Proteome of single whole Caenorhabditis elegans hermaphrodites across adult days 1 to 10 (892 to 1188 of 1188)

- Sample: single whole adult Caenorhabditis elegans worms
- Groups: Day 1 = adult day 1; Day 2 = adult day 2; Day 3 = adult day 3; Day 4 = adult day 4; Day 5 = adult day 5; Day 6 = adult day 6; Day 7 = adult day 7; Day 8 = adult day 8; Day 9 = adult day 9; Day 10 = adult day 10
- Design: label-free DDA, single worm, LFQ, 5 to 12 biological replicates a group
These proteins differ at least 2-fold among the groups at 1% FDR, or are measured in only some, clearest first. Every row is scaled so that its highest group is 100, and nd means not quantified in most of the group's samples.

gene	protein	Day 1	Day 2	Day 3	Day 4	Day 5	Day 6	Day 7	Day 8	Day 9	Day 10
CELE_K07C5.2	Aldo_ket_red domain-containing protein	48	57	66	67	71	78	81	81	65	100
kcc-1	K+/Cl-Cotransporter	46	55	60	65	62	61	77	75	75	100
col-119	Col_cuticle_N domain-containing protein	68	100	70	60	87	77	40	38	nd	nd
del-6	DEgenerin Like	46	77	100	88	82	69	63	83	nd	nd
C18B2.3	Uncharacterized protein	80	79	87	90	100	100	65	48	71	60
C35D10.1	ER membrane protein complex subunit 7 homolog	nd	nd	61	68	100	100	56	44	57	56
gstk-1	Glutathione S-transferase kappa 1	nd	41	66	67	100	84	58	78	73	72
imp-2	Intramembrane protease 2	72	47	67	56	65	50	48	43	100	76
sago-1	Piwi-like protein	nd	29	nd	33	60	56	80	100	65	97
rskn-2	Putative ribosomal protein S6 kinase alpha-2	100	95	81	72	65	63	61	58	57	47
C01B10.11	DUF7596 domain-containing protein	88	77	71	88	100	93	90	94	68	41
dod-23	Downstream Of DAF-16 (Regulated by DAF-16)	nd	nd	26	37	41	40	43	30	100	73
algn-2	Alpha-1,3/1,6-mannosyltransferase ALG2	nd	45	62	59	71	100	73	56	71	68
abcf-3	ABC transporter, class F	100	80	74	69	59	58	61	58	48	66
CELE_Y82E9BR.14	GLTP domain-containing protein	56	65	65	79	82	100	63	64	57	46
hrde-1	Argonaute protein hrde-1	52	41	40	39	43	49	51	53	63	100
col-98	Col_cuticle_N domain-containing protein	71	61	49	41	30	nd	51	47	100	86
CELE_ZK550.3	Peptidase_M3 domain-containing protein	100	53	42	45	52	53	60	56	42	nd
clec-223	C-type LECtin	nd	nd	nd	nd	31	46	100	87	73	68
sec-24.2	Yeast SEC homolog	69	79	67	66	95	100	61	48	87	77
CELE_M01G12.9	Decapping nuclease	nd	44	79	89	88	87	80	100	85	84
rad-8	Reticulon-4-interacting protein 1, mitochondrial	47	74	68	77	100	86	53	52	82	80
cas-2	C-CAP/cofactor C-like domain-containing protein	nd	nd	nd	nd	54	52	40	54	58	100
CELE_Y25C1A.13	Delta(3,5)-Delta(2,4)-dienoyl-CoA isomerase, mitochondrial	49	69	55	59	76	71	91	97	100	98
snr-1	Small nuclear ribonucleoprotein Sm D3	51	69	100	92	64	64	44	41	72	80
Y73F4A.1	DOMON domain-containing protein Y73F4A.1	nd	nd	nd	nd	42	49	66	82	75	100
cuc-1	Copper chaperone	100	78	65	57	57	71	56	48	41	37
bub-3	Mitotic checkpoint protein bub-3	75	77	59	42	50	100	32	nd	58	72
cerk-1	Ceramide kinase 1	nd	nd	49	61	93	99	98	93	100	85
apy-1	Apyrase apy-1	68	73	68	85	100	93	94	87	72	49
nas-37	Zinc metalloproteinase nas-37	nd	43	51	58	64	69	83	83	87	100
rab-5	RAB family	74	61	77	84	91	100	70	50	71	67
daf-31	N-alpha-acetyltransferase daf-31	100	63	51	49	49	56	59	70	61	72
CELE_ZK858.6	Transmembrane 9 superfamily member	47	nd	49	48	43	51	60	71	65	100
nucl-1	Nucleolin homolog 1	73	66	56	57	61	63	46	61	64	100
B0511.6	RNA helicase	80	100	90	73	62	61	48	60	66	79
CELE_T10B5.3	Utp12 domain-containing protein	96	100	76	71	56	55	59	65	47	58
CELE_F35E12.6	CUB_2 domain-containing protein	nd	nd	nd	43	72	73	92	82	100	91
npp-6	Nuclear Pore complex Protein	100	nd	76	66	60	62	37	41	83	81
CELE_Y43F8B.11	DUF19 domain-containing protein	nd	nd	nd	nd	30	38	53	56	80	100
tni-3	Troponin I 3	63	73	100	89	67	58	56	44	65	56
slc-25a10	Mitochondrial dicarboxylate carrier	45	62	76	87	75	75	88	100	84	66
emb-4	AAA_12 domain-containing protein	41	81	90	67	63	49	84	77	86	100
cope-1	Coatomer subunit epsilon	100	77	70	68	66	67	56	54	51	49
CELE_F29B9.11	Cytochrome c oxidase polypeptide VIIc	82	100	68	56	22	42	56	47	40	41
mcm-4	DNA replication licensing factor mcm-4	68	90	83	59	42	37	74	52	66	100
drr-2	RRM domain-containing protein	41	42	45	47	47	39	55	80	71	100
ckc-1	Choline Kinase C	54	62	77	81	95	100	65	62	82	48
ddi-1	Protein DDI1 homolog 1	nd	56	65	59	48	49	73	55	71	100
cpg-2	Chondroitin proteoglycan-2	nd	65	78	64	100	68	40	30	99	64
mrg-1	Mortality factor related protein 1	46	46	50	48	39	36	57	59	77	100
CELE_F47G3.4	TIL domain-containing protein	nd	nd	30	33	61	65	94	100	56	95
cyp-29a2	CYtochrome P450 family	nd	47	52	54	60	54	61	73	100	86
dao-2	DB domain-containing protein	nd	nd	nd	nd	23	37	38	44	100	95
gcsh-1	Glycine cleavage system H protein	57	28	49	77	82	100	72	nd	67	39
ttr-32	TransThyretin-Related family domain	nd	nd	nd	nd	41	46	72	67	71	100
CELE_Y47G6A.33	C6 domain-containing protein	nd	92	100	89	96	85	64	40	79	59
fat-6	Delta(9)-fatty-acid desaturase fat-6	100	62	51	32	nd	nd	nd	nd	nd	nd
rpb-5	DNA-directed RNA polymerases I, II, and III subunit RPABC1	69	70	90	92	68	59	46	55	68	100
egl-30	Guanine nucleotide-binding protein subunit alpha	54	48	50	59	60	53	76	94	69	100
CELE_T07C4.3	ANK_REP_REGION domain-containing protein	54	52	100	56	33	nd	38	51	56	81
C43E11.9	60S ribosome subunit biogenesis protein NIP7 homolog	100	87	98	90	95	83	50	44	74	88
mct-4	MFS domain-containing protein	91	81	91	100	74	69	70	79	50	51
dhfr-1	Putative dihydrofolate reductase	42	62	62	70	72	72	77	100	69	73
npp-8	Nuclear Pore complex Protein	44	48	58	51	53	53	55	49	78	100
fgt-1	Facilitated glucose transporter protein 1	nd	75	100	95	73	58	48	40	49	55
argk-1	Arginine kinase	nd	nd	nd	nd	30	22	64	100	70	52
fkb-3	Peptidylprolyl isomerase	77	100	73	82	82	81	66	52	52	33
spp-9	Saposin B-type domain-containing protein	nd	nd	nd	nd	nd	nd	11	40	69	100
CELE_F08F8.7	Ribulose-phosphate 3-epimerase	47	67	81	100	70	76	81	69	53	65
dhrs-4	Dehydrogenase/reductase SDR family member 4	50	52	55	62	39	57	71	80	80	100
CELE_R09H10.5	EGF-like domain-containing protein	100	70	58	58	50	53	69	58	73	60
C17G1.2	Uncharacterized protein	nd	41	49	65	70	79	100	82	66	76
C50F4.16	Nudix hydrolase domain-containing protein	nd	nd	nd	nd	48	60	81	100	86	85
unc-115	Actin-binding lim zn-finger protein limatin involved in axon guidance	nd	nd	44	55	57	62	66	88	100	85
C05D2.8	DUF3598 domain-containing protein	47	nd	57	70	100	75	75	100	61	42
lipl-7	Lipase	nd	nd	nd	45	80	78	91	100	89	67
ubc-20	E2 ubiquitin-conjugating enzyme	71	100	97	67	83	78	47	66	65	73
CELE_F54B8.4	Small, acid-soluble spore protein gamma-type	nd	nd	nd	nd	34	43	100	79	87	61
pqn-53	Prion-like-(Q/N-rich)-domain-bearing protein	100	82	50	nd	38	nd	nd	nd	63	85
CELE_R102.2	DUF4440 domain-containing protein	47	63	nd	57	83	92	62	60	100	75
nuc-1	Deoxyribonuclease-2	36	42	52	68	77	100	nd	nd	nd	nd
mrpl-21	Mitochondrial Ribosomal Protein, Large	nd	100	76	68	47	nd	51	nd	47	nd
Y45F10C.4	UPF0375 protein Y45F10C.4	100	27	29	31	34	22	39	32	39	60
F12F6.7	Probable DNA polymerase delta small subunit	95	63	67	51	57	47	47	57	76	100
sly-1	SLY1 homolog	nd	nd	62	55	87	100	45	55	76	95
unc-132	AAA_28 domain-containing protein	86	85	67	72	73	65	59	47	100	95
cest-13	Carboxylic ester hydrolase	51	59	100	88	48	45	48	nd	nd	nd
let-630	Small ribosomal subunit protein mS39	95	100	66	54	60	52	40	51	52	40
pcp-3	Prolyl Carboxy Peptidase like	100	72	57	52	50	51	nd	nd	54	49
CELE_Y69E1A.5	Phosphatidylethanolamine-binding protein	49	88	78	82	100	100	79	61	96	74
CELE_H01G02.1	Apple domain-containing protein	nd	nd	37	nd	37	40	49	47	100	74
erp-44.2	Endoplasmic reticulum resident protein 44.2	55	47	58	57	86	100	83	82	75	67
hmg-11	HMG	100	72	57	51	55	47	83	93	73	94
ssp-10/ssp-19	Sperm-specific class P protein 10	78	43	nd	nd	nd	30	nd	nd	100	85
rpb-7	DNA-directed RNA polymerase II subunit RPB7	nd	nd	nd	nd	nd	42	nd	54	74	100
sao-1	Suppressor of aph-1	47	53	69	50	46	42	63	nd	56	100
srap-1	Serine Rich Adhesion Protein-like	61	52	46	52	64	63	59	74	75	100
skr-2	Skp1-related protein	61	65	56	48	59	59	46	43	68	100
C49C3.4	EGF-like domain-containing protein	nd	nd	nd	nd	29	23	27	61	55	100
rbm-34	RNA Binding Motif protein homolog	62	78	62	54	47	48	44	60	66	100
bicd-1	Protein bicaudal D homolog	59	53	50	63	64	67	91	100	74	71
comt-4	Catechol-O-MethylTransferase family	nd	nd	nd	33	100	85	93	62	89	nd
rps-27A	Ubiquitin-like protein 1-ribosomal protein eS31 fusion protein	100	43	68	74	46	46	60	58	67	67
CELE_K08D12.3	CCHC-type domain-containing protein	47	56	85	86	64	53	82	91	52	100
C08E8.4	NADAR domain-containing protein	74	100	47	37	50	59	61	64	72	47
vms-1	tRNA endonuclease vms-1	nd	44	57	73	62	69	100	98	78	59
hcf-1	Host cell factor homolog hcf-1	44	64	63	60	65	47	59	76	100	98
CELE_T02D1.8	DUF4440 domain-containing protein	64	56	79	74	83	87	78	43	100	49
mif-1	MIF (Macrophage migration Inhibitory Factor) related	35	36	74	100	67	nd	nd	nd	nd	nd
CELE_R12C12.5	Charged multivesicular body protein 4b	nd	39	56	59	53	57	59	50	100	nd
CELE_ZK813.7	Neuropeptide-Like Protein	nd	nd	nd	nd	33	36	20	99	76	100
CELE_ZK909.3	HD domain-containing protein	nd	35	42	72	74	86	89	100	81	nd
CELE_W01B11.6	Thioredoxin domain-containing protein	nd	100	56	47	51	nd	nd	nd	nd	nd
guk-1	Guanylate kinase	61	68	57	60	76	68	48	nd	100	95
ctc-2	Cytochrome c oxidase subunit 2	90	87	100	81	66	72	92	73	45	47
CELE_F08F1.4	C6 domain-containing protein	nd	nd	nd	67	47	54	91	94	86	100
C47B2.2	Phosphoribosyltransferase domain-containing protein	73	100	67	67	50	59	52	41	60	63
CELE_D1086.6	DUF19 domain-containing protein	48	97	50	49	73	68	83	93	100	94
zwl-1	Protein zwilch homolog	53	45	61	49	68	83	68	44	88	100
CELE_R02F2.9	RF_PROK_I domain-containing protein	100	88	69	nd	nd	nd	nd	nd	49	nd
CELE_VC5.2	Laminin EGF-like domain-containing protein	nd	nd	nd	nd	38	49	60	61	72	100
CELE_ZK185.3	Glycine N-acyltransferase-like protein	51	64	71	75	92	90	100	79	65	50
spp-3	Saposin B-type domain-containing protein	nd	nd	29	nd	82	56	nd	nd	74	100
dnj-11	DnaJ homolog subfamily C member 2	100	97	49	nd	49	59	45	76	76	68
cest-32	Carboxylic ester hydrolase	nd	47	49	49	58	60	87	84	100	71
emr-1	Emerin homolog 1	nd	46	nd	nd	44	48	60	72	73	100
pcp-1	Putative serine protease pcp-1	100	nd	43	42	33	45	83	48	48	33
phat-7	PHAryngeal gland Toxin-related	73	69	48	46	53	59	81	76	88	100
gck-3	Germinal center kinase 3	nd	nd	67	83	89	100	70	61	65	47
F59B2.3	N-acetylglucosamine-6-phosphate deacetylase	nd	46	60	62	91	80	93	78	100	nd
nep-22	NEPrilysin metallopeptidase family	100	37	35	nd	39	36	nd	nd	53	nd
tomm-40	Mitochondrial import receptor subunit TOM40 homolog	73	52	47	44	68	64	92	82	61	100
mrps-7	Small ribosomal subunit protein uS7m	100	73	61	57	82	70	45	60	71	64
ZK1320.2	Uncharacterized protein ZK1320.2	nd	nd	nd	nd	nd	32	38	27	50	100
act-3/act-1	Actin-3	nd	nd	12	17	100	17	nd	nd	nd	nd
dao-3	Methenyltetrahydrofolate cyclohydrolase	nd	43	55	84	91	100	64	71	59	54
pgl-3	Guanyl-specific ribonuclease pgl-3	50	57	44	50	54	64	67	74	65	100
CELE_T03F1.11	EF-hand domain-containing protein	100	66	63	66	64	66	nd	48	60	49
bpnt-1	3(2), 5-BisPhosphate NucleoTidase 1 homolog	100	89	71	82	60	67	77	85	52	47
acox-1.5	Probable acyl-coenzyme A oxidase acox-1.5	100	94	nd	70	43	49	nd	nd	nd	nd
uaf-2	U2AF splicing factor	nd	63	73	72	71	48	47	48	86	100
acbp-3	Acyl-CoA-binding protein homolog 3	100	73	67	69	79	60	49	54	58	46
psmd-9	Probable 26S proteasome non-ATPase regulatory subunit 9	nd	100	84	44	42	44	nd	nd	nd	nd
top-2	DNA topoisomerase 2 top-2	67	61	59	48	49	48	67	64	66	100
rsu-1	Ras SUppressor homolog	64	52	73	84	50	61	100	96	51	98
nduo-5	NADH-ubiquinone oxidoreductase chain 5	nd	50	72	71	100	nd	nd	nd	60	39
rab-8	RAB family	73	73	78	75	45	66	73	74	81	100
ctg-1	Protein ctg-1	50	61	78	86	85	76	100	85	88	62
CELE_R119.3	DeHydrogenases, Short chain	97	91	100	68	77	80	50	44	65	nd
R04B3.2	Putative N(4)-(beta-N-acetylglucosaminyl)-L-asparaginase	nd	nd	nd	nd	26	nd	nd	53	nd	100
upp-1	Uridine and thymidine phosphorylase	100	80	69	52	51	53	92	69	47	60
ZK632.4	Probable mannose-6-phosphate isomerase	54	65	57	56	58	63	49	54	73	100
vps-26	Vacuolar protein sorting-associated protein 26	nd	nd	90	nd	nd	46	55	51	100	73
gut-2	U6 snRNA-associated Sm-like protein LSm2	76	82	72	65	95	100	48	39	65	72
lact-4	Beta-lactamase domain-containing protein	100	nd	47	68	74	78	87	100	93	71
CELE_W09C5.1	Ribosome biogenesis protein NSA2 homolog	nd	100	64	nd	nd	nd	nd	nd	49	60
cpz-2	Cathepsin X	100	73	61	71	59	54	72	56	78	48
wdr-4	tRNA (guanine-N(7)-)-methyltransferase non-catalytic subunit	77	83	100	76	53	50	49	59	54	60
T05G5.5	Uncharacterized protein T05G5.5	nd	nd	nd	nd	61	67	94	100	63	58
cmtr-1	Cap-specific mRNA (nucleoside-2'-O-)-methyltransferase 1	nd	nd	nd	nd	49	44	93	80	79	100
CELE_F56D3.1	Apple domain-containing protein	100	64	42	55	69	nd	nd	nd	nd	nd
tofu-6	Embryonic developmental protein tofu-6	61	76	68	46	50	57	40	48	56	100
mcm-3	DNA replication licensing factor MCM3	nd	nd	55	nd	39	34	44	49	70	100
bud-31	Protein BUD31 homolog	85	100	83	72	80	nd	53	nd	47	77
dss-1	Probable 26S proteasome complex subunit dss-1	100	77	56	71	68	58	73	73	49	55
tspo-1	TranSlocator PrOtein homolog	49	26	nd	nd	48	33	39	nd	60	100
CELE_F07E5.5	CCHC-type domain-containing protein	66	79	100	90	62	50	58	73	52	76
CELE_M01H9.3	Expressed conserved protein	nd	nd	nd	nd	31	nd	nd	nd	nd	100
spp-17	Saposin B-type domain-containing protein	100	69	75	55	38	42	nd	nd	nd	nd
zig-7	Zwei Ig domain protein zig-7	nd	57	41	47	76	96	80	99	95	100
tcer-1	WW domain-containing protein	78	100	58	48	58	59	64	67	70	82
vwa-8	VWFA domain-containing protein	50	65	66	77	83	92	94	100	94	67
rab-14	Ras-related protein Rab-14	nd	46	52	55	79	73	90	100	75	67
nspg-10	Nematode Specific Peptide family	68	63	91	100	68	70	73	50	80	77
vha-2	V-type proton ATPase 16 kDa proteolipid subunit c 3	56	35	42	48	85	63	65	100	88	64
ubxn-4	UBX domain-containing protein 4	nd	nd	nd	96	47	48	60	100	44	62
smz-1	Sperm Meiosis PDZ domain containing proteins	74	56	nd	nd	nd	nd	39	74	82	100
lsm-3	U6 snRNA-associated Sm-like protein LSm3	47	55	61	66	82	79	71	58	81	100
mrps-2	Mitochondrial Ribosomal Protein, Small	96	89	76	65	73	48	nd	nd	71	100
nfx-1	Transcriptional repressor NF-X1 homolog	nd	nd	nd	46	41	50	84	100	52	36
lec-12	Galectin	98	72	100	97	87	86	92	47	64	66
tag-335	Mannose-1-phosphate guanylyltransferase catalytic subunit beta	nd	nd	nd	nd	43	47	72	100	69	63
cpin-1	Amidohydro-rel domain-containing protein	nd	44	51	74	87	87	85	100	82	72
pezo-1	Piezo-type mechanosensitive ion channel component 1	74	62	53	nd	48	51	100	92	79	97
ben-1	Tubulin beta chain	nd	nd	nd	62	82	100	69	41	89	77
nasp-1	Protein NASP homolog 1	nd	nd	nd	nd	nd	nd	39	46	72	100
pges-2	Microsomal prostaglandin E synthase 2	84	100	85	82	42	nd	70	nd	44	47
CELE_Y111B2A.12	WD_REPEATS_REGION domain-containing protein	87	57	29	50	100	nd	nd	nd	nd	nd
rpl-39	Large ribosomal subunit protein eL39	91	70	96	100	58	43	73	84	83	74
snr-7	Probable small nuclear ribonucleoprotein G	54	82	100	64	41	52	52	nd	47	64
mpc-1	Probable mitochondrial pyruvate carrier 1	49	64	56	79	63	78	75	100	64	72
CELE_Y54G11A.1	PKD_channel domain-containing protein	nd	nd	nd	34	75	nd	nd	nd	91	100
metl-18	MEthylTransferase Like	nd	nd	42	100	34	47	nd	nd	28	28
rpa-2	RPA_C domain-containing protein	nd	76	98	57	54	nd	nd	44	71	100
CELE_T23B12.8	Cys_knot domain-containing protein	nd	nd	nd	nd	nd	40	46	58	72	100
ajm-1	Apical junction molecule ajm-1	69	48	55	59	93	89	100	91	96	nd
CELE_F56A11.5	MOSC domain-containing protein	49	63	81	75	100	98	98	93	72	73
mrpl-44	Large ribosomal subunit protein mL44	100	74	61	54	50	57	55	59	54	44
CELE_F13H8.3	IU_nuc_hydro domain-containing protein	nd	100	83	nd	60	56	42	81	58	nd
mrps-27	Ig-like domain-containing protein	77	100	80	59	66	47	45	46	57	51
deps-1	P-granule-associated protein deps-1	58	54	52	38	39	45	37	46	50	100
dod-19	Downstream Of DAF-16 (Regulated by DAF-16)	40	nd	nd	nd	56	nd	nd	nd	nd	100
smc-4	Structural maintenance of chromosomes protein 4	nd	nd	nd	nd	nd	29	57	67	100	94
rbm-3.2	RRM domain-containing protein	96	70	81	83	100	94	44	nd	61	74
lem-2	LEM protein 2	nd	nd	nd	nd	63	47	56	85	80	100
rnp-3	RNP (RRM RNA binding domain) containing	79	75	73	nd	59	54	49	47	63	100
ant-1.2	ADP/ATP translocase	nd	43	100	93	nd	nd	nd	nd	nd	nd
tag-273	LIM zinc-binding domain-containing protein	66	50	67	84	77	83	91	100	87	69
tps-1	Alpha,alpha-trehalose-phosphate synthase [UDP-forming] 1	nd	nd	56	53	72	80	72	49	100	75
lsm-7	Sm domain-containing protein	48	71	100	83	86	64	77	95	79	89
pfkb-1.2	6-phosphofructo-2-kinase/fructose-2,6-bisphosphatase	nd	100	58	45	47	48	63	74	47	44
col-101	Col_cuticle_N domain-containing protein	nd	100	54	38	nd	nd	nd	nd	nd	nd
C04F12.1	Piwi domain-containing protein	59	66	55	57	40	52	78	83	63	100
asp-6	Aspartic protease 6	50	68	71	73	66	71	79	62	80	100
CELE_Y57G11C.40	DUF19 domain-containing protein	nd	nd	nd	nd	44	50	57	56	100	84
C04E12.2	DUF19 domain-containing protein	nd	nd	nd	39	43	58	91	77	100	56
glod-4	Glyoxalase 1	46	68	60	66	53	71	73	87	82	100
CELE_T20D4.11	DUF19 domain-containing protein	nd	nd	nd	nd	47	71	88	76	100	91
mrps-6	Mitochondrial Ribosomal Protein, Small	96	100	nd	68	51	52	nd	nd	46	54
maph-1.3	Microtubule-Associated Protein Homolog	nd	nd	99	nd	52	48	56	79	89	100
CELE_F48C1.6	OCIA domain-containing protein	nd	39	63	61	60	50	58	64	55	100
CELE_Y10G11A.1	5-nucleotidase	nd	87	100	80	72	65	67	50	58	62
CELE_F09C8.1	Lipase_GDSL domain-containing protein	nd	nd	58	100	85	53	42	nd	nd	nd
ama-1	DNA-directed RNA polymerase II subunit RPB1	52	59	52	57	60	55	50	55	63	100
W03G11.3	Putative alpha-L-fucosidase	nd	nd	nd	nd	56	45	59	47	100	74
asns-2	Asparagine synthetase [glutamine-hydrolyzing]	68	76	65	67	87	81	81	100	46	50
yop-1	Receptor expression-enhancing protein	71	79	85	66	100	83	58	79	51	48
rbd-1	RBD (RNA binding domain) protein	nd	79	60	44	85	82	79	nd	nd	100
obr-4	Oxysterol-binding protein	nd	47	65	70	nd	nd	nd	nd	81	100
ttr-20	TransThyretin-Related family domain	nd	nd	nd	nd	nd	nd	100	74	88	91
tag-72	mRNA cap guanine-N(7) methyltransferase	52	66	85	70	55	39	40	50	64	100
rfl-1	NEDD8-activating enzyme E1 catalytic subunit	nd	nd	nd	nd	78	54	57	100	46	67
phy-2	Prolyl 4-hydroxylase subunit alpha-2	100	78	72	75	68	61	73	88	60	49
rbm-39	RNA Binding Motif protein homolog	nd	nd	nd	49	nd	nd	nd	nd	100	95
sec-31	WD_REPEATS_REGION domain-containing protein	nd	100	58	46	75	52	55	54	47	62
dhs-30	DeHydrogenases, Short chain	nd	76	85	77	62	50	71	100	79	78
dad-1	Dolichyl-diphosphooligosaccharide--protein glycosyltransferase subunit dad-1	94	86	43	70	66	61	100	85	72	77
dgn-1	Dystroglycan	nd	44	63	68	74	79	81	100	84	80
sftb-2	PSP domain-containing protein	84	71	72	nd	48	69	nd	nd	70	100
mif-2	MIF-like protein mif-2	57	nd	nd	60	71	66	70	100	42	49
CELE_Y58A7A.3	IBR domain-containing protein	nd	nd	nd	56	68	73	60	72	100	40
ttr-3	Transthyretin-like protein 3	nd	nd	nd	nd	39	50	58	79	62	100
CELE_Y54G11A.3	RNA helicase	nd	nd	nd	nd	46	51	71	51	70	100
CELE_Y50D7A.10	ADF-H domain-containing protein	nd	70	66	68	80	77	100	44	81	53
mcm-2	DNA replication licensing factor MCM2	67	78	100	58	51	43	68	58	71	88
CELE_D1086.10	Salivary glue protein Sgs-3-like	68	62	46	49	62	61	100	98	59	77
tin-9.1	Mitochondrial import inner membrane translocase subunit Tim9	81	65	70	77	68	67	93	100	44	98
him-3	HORMA domain-containing protein	nd	nd	57	55	47	61	nd	54	55	100
rbm-3.1	RRM domain-containing protein	nd	nd	79	73	100	80	45	nd	80	75
htp-1	HORMA domain-containing protein	67	nd	47	nd	nd	nd	nd	nd	55	100
gba-3	Putative glucosylceramidase 3	nd	nd	nd	nd	47	nd	62	nd	100	nd
ppat-1	Amidophosphoribosyltransferase	nd	nd	48	nd	80	70	100	nd	nd	nd
prp-6	PRP6 homolog	nd	nd	nd	nd	46	51	100	56	60	67
pud-4	PUD1_2 domain-containing protein	nd	nd	76	100	68	55	56	46	nd	nd
far-5	Fatty Acid/Retinol binding protein	nd	nd	nd	48	54	62	nd	nd	69	100
mtpn-1	ANK_REP_REGION domain-containing protein	nd	nd	100	90	nd	75	48	nd	nd	nd
gyg-2	GlYcoGenin like	50	66	100	66	60	55	nd	nd	nd	nd
pgp-1	Multidrug resistance protein pgp-1	46	60	100	87	91	65	49	60	82	57
CELE_T24B8.3	Prothymosin alpha	nd	nd	nd	nd	63	56	60	100	79	95
nape-2	N-acyl-phosphatidylethanolamine-hydrolyzing phospholipase D 2	nd	nd	nd	nd	62	69	86	100	82	100
trap-3	Signal sequence receptor subunit gamma	nd	100	47	56	67	81	nd	nd	nd	nd
CELE_Y49E10.4	Protein disulfide-isomerase	57	57	nd	62	67	56	48	74	82	100
CELE_K08D9.9	FIP (Fungus-Induced Protein) Related	nd	nd	nd	nd	48	62	nd	nd	84	100
sun-1	Sun domain-containing protein 1	nd	nd	nd	nd	63	48	66	92	58	100
faah-2	Amidase domain-containing protein	nd	nd	nd	74	50	53	54	84	57	100
col-118	Col_cuticle_N domain-containing protein	nd	nd	nd	nd	80	nd	96	100	100	92
CELE_F57C2.4	Toxin	nd	nd	nd	nd	nd	nd	nd	nd	100	67
gip-2	Gamma-tubulin interacting protein 2	nd	nd	nd	nd	nd	52	100	90	nd	nd
CELE_K01D12.15	DNA-binding protein	nd	nd	nd	nd	nd	nd	nd	nd	66	100
his-71/his-72	Histone H3.3 type 1	nd	nd	nd	nd	56	nd	nd	73	67	100
CELE_Y47G6A.18	Golgi phosphoprotein 3 homolog sauron	nd	nd	67	98	nd	100	65	nd	nd	nd
ins-7	Insulin-like peptide 7	nd	nd	nd	nd	nd	52	76	82	56	100
pgp-9	p-GlycoProtein related	nd	nd	nd	nd	nd	100	84	67	nd	nd
pept-1	Peptide transporter family 1	100	80	97	77	76	70	66	nd	nd	nd
dhs-20	DeHydrogenases, Short chain	92	75	79	75	nd	nd	nd	72	100	nd
his-3	Histone H2A	75	57	nd	100	68	nd	nd	nd	nd	nd
ifa-3	Intermediate filament protein ifa-3	nd	nd	nd	nd	77	100	nd	nd	nd	nd
CELE_F54D5.3	NIM-2 protein	nd	nd	nd	nd	nd	nd	nd	nd	82	100
trpp-3	Trafficking protein particle complex subunit 3 homolog	nd	nd	nd	nd	82	81	100	99	84	87
sep-1	Separin homolog sep-1	nd	nd	nd	nd	nd	nd	93	100	100	92
CELE_Y71H2AM.1	Probable tRNA N6-adenosine threonylcarbamoyltransferase	nd	nd	nd	nd	nd	99	nd	92	79	100
let-418	Protein let-418	nd	nd	nd	nd	86	82	88	100	84	95
CELE_Y82E9BR.18	Nuclear export mediator factor NEMF	nd	nd	nd	nd	86	93	nd	100	90	nd
che-3	Cytoplasmic dynein 2 heavy chain 1	nd	nd	nd	nd	nd	nd	100	77	81	84
gsto-3	GST N-terminal domain-containing protein	nd	nd	nd	nd	nd	nd	nd	nd	82	100
rme-8	J domain-containing protein	nd	nd	nd	84	80	82	93	100	87	77
rpl-29	60S ribosomal protein L29	nd	nd	100	nd	92	nd	nd	nd	nd	nd
ssp-16	Sperm-specific class P protein 16	nd	nd	nd	nd	nd	nd	nd	nd	100	85
cpna-2	Copine family protein 2	98	97	90	100	89	96	nd	nd	nd	nd
rha-1	ATP-dependent RNA helicase A	nd	nd	nd	nd	nd	nd	nd	nd	89	100
mre-11	Double-strand break repair protein mre-11	nd	nd	nd	nd	nd	nd	nd	nd	94	100
mut-7	Exonuclease mut-7	nd	nd	nd	nd	nd	nd	nd	nd	91	100
pcbd-1	Putative pterin-4-alpha-carbinolamine dehydratase	nd	nd	nd	nd	nd	nd	95	100	nd	nd
mlc-1	Myosin regulatory light chain 1	nd	nd	100	97	nd	nd	nd	nd	nd	nd
col-92	Col_cuticle_N domain-containing protein	99	100	nd	nd	nd	nd	nd	nd	nd	nd
W09C3.4	Probable DNA-directed RNA polymerase III subunit RPC6	nd	nd	nd	nd	100	nd	nd	nd	nd	nd